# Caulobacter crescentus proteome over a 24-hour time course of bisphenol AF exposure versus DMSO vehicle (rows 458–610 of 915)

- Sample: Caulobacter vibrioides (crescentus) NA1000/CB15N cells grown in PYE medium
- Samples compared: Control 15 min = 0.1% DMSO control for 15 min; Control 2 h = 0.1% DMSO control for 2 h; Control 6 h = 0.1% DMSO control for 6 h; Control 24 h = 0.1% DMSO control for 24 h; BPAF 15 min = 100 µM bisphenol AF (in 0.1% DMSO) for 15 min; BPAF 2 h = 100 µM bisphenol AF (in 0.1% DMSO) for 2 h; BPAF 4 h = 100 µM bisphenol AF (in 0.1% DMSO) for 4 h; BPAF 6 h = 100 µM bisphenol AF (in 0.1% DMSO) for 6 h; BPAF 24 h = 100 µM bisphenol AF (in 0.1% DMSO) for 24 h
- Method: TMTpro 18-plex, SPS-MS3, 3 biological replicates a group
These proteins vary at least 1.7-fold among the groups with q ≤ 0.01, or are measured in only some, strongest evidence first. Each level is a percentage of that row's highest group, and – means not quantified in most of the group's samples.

gene,description,Control 15 min,Control 2 h,Control 6 h,Control 24 h,BPAF 15 min,BPAF 2 h,BPAF 4 h,BPAF 6 h,BPAF 24 h
rplF,Large ribosomal subunit protein uL6,46,48,96,99,60,48,51,51,100
CCNA_01016,Copper resistance protein B,96,100,66,44,74,75,73,72,43
CCNA_00088,HerA helicase-related ATPase,48,55,59,93,51,53,57,58,100
CCNA_01529,FlaG superfamily protein,90,100,86,45,89,82,79,78,65
glnE,Bifunctional glutamine synthetase adenylyltransferase/adenylyl-removing enzyme,54,54,62,100,57,55,59,58,98
CCNA_02691,TetR-family transcriptional regulator,89,86,67,46,88,99,100,99,60
CCNA_00970,Long-chain-fatty-acid--CoA ligase,55,59,68,100,56,55,56,56,80
CCNA_01660,Uncharacterized protein,46,43,47,52,50,48,50,46,100
CCNA_02396,GST / metaxin-like protein,79,93,100,88,70,82,77,71,41
CCNA_03375,"RNA polymerase sigma factor, SigJ family",21,34,100,50,19,17,18,19,21
mreC,Cell shape-determining protein MreC,93,91,92,100,92,85,74,67,53
CCNA_02273,Glutathione peroxidase,100,99,80,52,87,91,89,90,59
cysD,Sulfate adenylyltransferase subunit 2,95,84,73,54,94,100,96,96,63
amn,AMP nucleosidase,100,93,69,53,91,98,95,93,54
CCNA_00443,Chemotaxis protein cheW,91,83,93,50,100,91,90,88,62
CCNA_03218,Periplasmic multidrug efflux lipoprotein,62,61,67,100,65,61,54,49,89
CCNA_02702,Xanthine dehydrogenase small subunit,94,93,80,55,99,100,90,90,54
CCNA_01009,N-formylglutamate deformylase,100,93,66,50,91,90,92,88,46
CCNA_02895,TonB-dependent receptor,77,80,73,45,92,97,100,100,46
CCNA_03567,Acyl-CoA dehydrogenase,42,43,37,100,39,44,49,49,77
purN,Phosphoribosylglycinamide formyltransferase,96,100,61,23,75,100,98,94,79
CCNA_02699,Guanine deaminase,98,97,78,58,94,100,95,91,53
rpmB,Large ribosomal subunit protein bL28,87,87,86,54,100,97,96,96,82
CCNA_00214,TonB-dependent receptor,50,66,72,44,46,55,67,95,100
CCNA_03236,Spermidine/putrescine transport system permease protein potC,54,34,51,54,78,91,85,86,100
CCNA_03228,Tetratricopeptide repeat family protein,51,51,65,100,52,52,53,55,95
CCNA_02030,Uncharacterized protein,50,60,47,42,86,87,98,100,95
CCNA_01386,17 kDa surface antigen,51,49,61,100,55,44,43,44,54
CCNA_02597,Lipoprotein,54,58,75,100,54,55,57,56,72
CCNA_00302,Imidazolonepropionase-related amidohydrolase,67,73,98,100,63,58,59,58,53
CCNA_01406,Metal-dependent hydrolase,89,84,73,40,92,100,99,97,84
nusG,Transcription termination/antitermination protein NusG,96,93,80,52,100,100,95,94,69
CCNA_03885,Abi superfamily/CAAX amino terminal protease,43,42,61,100,55,56,56,53,80
spt,Serine palmitoyltransferase,94,89,80,47,100,87,87,88,66
CCNA_03873,Uncharacterized protein,56,55,62,90,65,61,62,63,100
rpsO,Small ribosomal subunit protein uS15,92,95,74,49,81,95,98,100,61
CCNA_00660,Transposase,88,70,54,36,88,100,90,86,61
fliM,Flagellar motor switch protein FliM,98,84,68,52,97,100,98,90,78
CCNA_02881,Oxoglutarate semialdehyde dehydrogenase,99,93,70,54,93,100,94,91,57
CCNA_01161,Proton/sodium-glutamate symport protein,54,100,40,21,38,49,40,36,28
CCNA_01032,RNA polymerase ECF-type sigma factor,91,76,78,46,91,100,98,92,59
CCNA_03238,"ABC-type spermidine/putrescine transport system, permease component II",48,48,68,100,46,44,48,46,59
fliO,Flagellar biosynthesis protein FliO,92,86,91,49,100,96,98,93,88
CCNA_01453,"Electron transport complex I subunit, NADH-ubiquinone oxidoreductase",91,97,63,51,75,100,99,94,55
CCNA_02371,Tryptophan halogenase superfamily protein,53,54,58,100,58,52,53,54,84
CCNA_03089,Lysozyme inhibitor LprI-like N-terminal domain-containing protein,100,98,93,52,93,95,95,97,63
CCNA_03282,Pirin,55,56,66,100,63,53,53,55,89
CCNA_03100,Alkylphosphonate utilization operon protein PhnA,94,100,84,54,80,85,77,77,49
CCNA_00538,Methyl-accepting chemotaxis protein,96,98,91,58,90,94,99,100,52
creS,Intermediate filament-like cell shape determinant creS,58,65,79,100,57,62,64,65,82
opgH,Glucans biosynthesis glucosyltransferase H,53,68,51,70,55,56,55,55,100
lpxC,UDP-3-O-acyl-N-acetylglucosamine deacetylase,75,67,65,48,100,81,77,78,90
CCNA_02587,histidine kinase,43,47,64,100,50,47,49,50,92
CCNA_02687,Serine-pyruvate aminotransferase,97,91,80,62,100,89,86,84,54
CCNA_03347,N-acyl-L-amino acid amidohydrolase,58,60,75,100,63,55,56,54,77
CCNA_00266,3-ketoacyl-CoA thiolase,49,51,61,100,54,54,52,52,61
hutU,Urocanate hydratase,93,81,68,57,99,100,92,90,52
cspC,Cold shock protein CspC,84,80,49,99,100,84,79,84,98
clpB,Chaperone protein ClpB,100,88,67,54,98,99,100,96,53
spdR,Two-component receiver protein SpdR,59,62,64,100,51,54,63,63,86
CCNA_02449,DUF2491 domain-containing protein,47,47,58,100,56,53,53,55,86
CCNA_00639,Heme:hemopexin-binding protein,84,86,100,88,92,85,80,79,52
CCNA_01013,Histidine utilization repressor,91,88,72,50,89,100,94,89,55
CCNA_00775,Aspartate aminotransferase,46,51,81,100,54,48,50,48,96
CCNA_01620,2-amino-4-hydroxy-6-hydroxymethyldihydropteridine pyrophosphokinase,42,42,80,100,51,43,44,45,96
CCNA_02684,Cyclopropane fatty acid synthase-like protein,46,47,50,72,45,50,50,49,100
CCNA_03890,Uncharacterized protein,36,65,100,82,28,45,42,59,65
CCNA_03687,carbonic anhydrase,91,89,100,82,89,93,87,84,49
dapB,4-hydroxy-tetrahydrodipicolinate reductase,53,62,71,100,49,56,58,59,77
CCNA_03653,Thioredoxin,54,50,85,100,69,55,53,57,91
CCNA_01674,Circularly permuted ATP-grasp type 2 protein,57,57,68,99,63,59,60,60,100
CCNA_02203,YceI-like domain protein,62,65,74,100,61,52,55,56,81
chvT,TonB-dependent outer membrane receptor ChvT,71,85,72,46,82,91,96,100,46
leuB,3-isopropylmalate dehydrogenase,52,55,65,87,59,59,56,55,100
CCNA_00124,DUF4136 domain-containing protein,58,58,59,100,60,62,61,59,100
CCNA_01785,RiboL-PSP-HEPN domain-containing protein,48,52,45,81,44,53,55,57,100
CCNA_00348,Methyl-accepting chemotaxis protein,95,98,94,56,94,96,100,100,67
CCNA_01415,Methyltransferase,89,93,100,96,75,72,68,59,55
cysC,Multifunctional fusion protein,100,93,70,55,98,96,99,98,67
CCNA_03234,"Glutamine amidotransferase, class I",49,49,67,100,56,53,45,48,73
CCNA_03683,Maleylpyruvate isomerase,51,53,84,100,58,53,50,49,92
dnaK,Chaperone protein DnaK,95,86,70,51,88,98,100,100,68
CCNA_03083,histidine kinase,39,48,59,100,51,48,51,47,97
CCNA_01274,aldehyde dehydrogenase (NAD(+)),49,50,59,100,51,49,49,47,73
CCNA_01035,Glutathione hydrolase proenzyme,87,93,100,70,84,79,80,79,57
CCNA_02669,Conserved hypothetical membrane protein,87,77,59,51,93,100,89,86,49
CCNA_00212,N-carbamoylputrescine amidase,100,93,56,57,85,100,97,97,54
CCNA_01955,Zinc metalloprotease,89,86,70,44,94,86,78,77,100
CCNA_03482,Transport permease protein,98,74,72,52,98,100,99,96,60
CCNA_00569,Glucosamine-6-phosphate deaminase,49,48,51,100,47,50,50,50,74
CCNA_01673,AlphaE superfamily protein,53,51,51,82,58,57,58,58,100
atpG,ATP synthase gamma chain,56,57,81,98,55,56,62,62,100
dnaA,Chromosomal replication initiator protein DnaA,76,100,94,51,76,81,84,80,60
CCNA_00751,Conserved hypothetical membrane protein,59,67,89,100,58,56,62,58,53
CCNA_03619,Zinc metalloprotease,100,94,86,56,96,93,94,91,62
CCNA_03221,Pyridine nucleotide-disulfide oxidoreductase domain-containing protein 2,56,56,67,99,63,61,64,62,100
CCNA_00690,CarD-family transcriptional regulator,100,98,94,47,91,93,96,98,83
CCNA_03003,histidine kinase,56,55,61,100,58,55,58,57,98
CCNA_00912,Beta-lactamase family protein,85,89,100,96,88,55,50,52,85
CCNA_02530,SAM-dependent methyltransferase,52,52,60,100,53,52,55,55,81
CCNA_01563,2-dehydro-3-deoxygluconokinase,63,62,58,79,65,64,66,67,100
cheYI,Chemotaxis receiver domain protein cheYI,76,88,100,39,81,79,79,82,64
cerH,Ceramide hydroxylase,91,85,71,51,94,100,92,92,57
CCNA_01137,Ribosomal-protein-alanine acetyltransferase,55,51,60,100,61,57,53,53,92
fixG,Polyferredoxin protein fixG,100,83,77,76,91,81,73,67,44
CCNA_02065,Acylamino-acid-releasing enzyme,59,59,56,83,60,60,60,59,100
CCNA_00543,Methyl-accepting chemotaxis protein,50,57,84,100,59,54,58,59,99
CCNA_02976,MCP-signal associated domain protein,77,100,89,31,76,78,80,77,49
CCNA_01493,Cysteine synthase,93,83,68,57,100,91,85,83,59
CCNA_03643,Succinate dehydrogenase hydrophobic membrane anchor subunit,91,85,60,44,96,100,98,98,63
rpmI,Large ribosomal subunit protein bL35,65,65,46,49,79,93,94,100,74
nuoH,NADH-quinone oxidoreductase subunit H,56,60,100,94,47,46,52,55,57
CCNA_03199,Uncharacterized protein,86,96,100,51,92,95,94,87,66
CCNA_00616,Lrp-family transcriptional regulator,52,55,61,89,56,55,53,52,100
CCNA_01814,histidine kinase,94,86,72,57,92,100,96,97,71
CCNA_02504,"Type IV secretory pathway, VirB10 channel protein",67,64,100,82,67,56,52,44,58
CCNA_01049,Uncharacterized protein,43,44,29,100,32,49,58,51,89
CCNA_00803,Chemotaxis protein cheW,88,89,94,52,100,94,92,93,75
CCNA_03214,DUF983 domain-containing protein,65,59,48,82,69,59,62,63,100
CCNA_01376,Glutathione S-transferase,100,84,50,64,90,93,99,98,86
CCNA_03780,Conserved hypothetical secreted protein,95,100,95,92,90,89,86,80,55
CCNA_01708,DUF2147 domain-containing protein,50,54,63,82,49,57,59,60,100
CCNA_03007,L-aspartate oxidase,79,87,100,47,96,89,89,86,83
CCNA_03068,Glutathione S-transferase,98,85,57,49,94,100,96,97,52
CCNA_00527,YbjN domain-containing protein,97,92,100,47,84,91,81,82,63
xylX,Fumarylacetoacetate hydrolase family protein,100,89,72,60,93,91,89,85,54
rpe,Ribulose-phosphate 3-epimerase,46,44,53,34,50,69,87,100,51
CCNA_01465,Methyl-accepting chemotaxis protein,100,96,94,51,90,100,99,97,69
CCNA_02409,histidine kinase,47,81,100,52,43,48,50,51,63
rpsU,Small ribosomal subunit protein bS21,89,87,69,42,69,97,97,100,56
CCNA_02608,DUF2939 domain-containing protein,85,81,88,100,91,73,66,62,55
CCNA_03105,DnaJ domain protein,92,87,51,42,76,100,95,97,60
CCNA_00194,Antibiotic biosynthesis monooxygenase family protein,61,57,38,70,62,52,53,52,100
CCNA_01417,5-aminolevulinate synthase,94,82,68,41,100,96,94,97,75
CCNA_00571,phosphoenolpyruvate--protein phosphotransferase,56,56,55,100,58,59,62,63,94
CCNA_00324,ExbD-family protein,85,90,100,100,81,67,65,59,48
CCNA_02554,DUF1640 domain-containing protein,51,58,56,100,38,46,55,55,72
rpmD,Large ribosomal subunit protein uL30,90,94,75,51,89,96,100,99,70
CCNA_01037,GntR-family transcriptional regulator,48,27,36,63,85,87,85,84,100
CCNA_02835,CpxP-related protein,81,82,100,87,84,76,67,62,53
CCNA_01075,Beta/gamma crystallin family protein,49,51,52,100,39,39,40,39,49
CCNA_01071,Alpha-ketoglutarate permease,54,51,62,100,77,80,79,74,96
rpsQ,Small ribosomal subunit protein uS17,100,97,83,54,79,92,94,92,63
CCNA_01936,Cysteine desulfurase,67,71,45,70,83,96,100,95,92
CCNA_00385,Multidrug resistance protein,40,56,67,100,35,38,54,54,100
vanR,Transcriptional regulator vanR,93,90,86,56,89,100,96,97,70
CCNA_02106,TonB-dependent outer membrane receptor,79,86,69,44,85,93,96,100,59
CCNA_02221,Methionine synthase,100,99,78,57,89,91,90,93,70
CCNA_02336,Lysophospholipase L2,63,56,50,62,74,71,71,75,100
sciP,CtrA inhibitory protein SciP,59,91,81,29,50,51,65,79,100
CCNA_00129,DUF1648 domain-containing protein,91,93,84,50,89,100,93,92,66
hppA,K(+)-insensitive pyrophosphate-energized proton pump,78,72,73,100,72,81,81,78,52
CCNA_01363,histidine kinase,55,52,71,100,59,60,62,57,92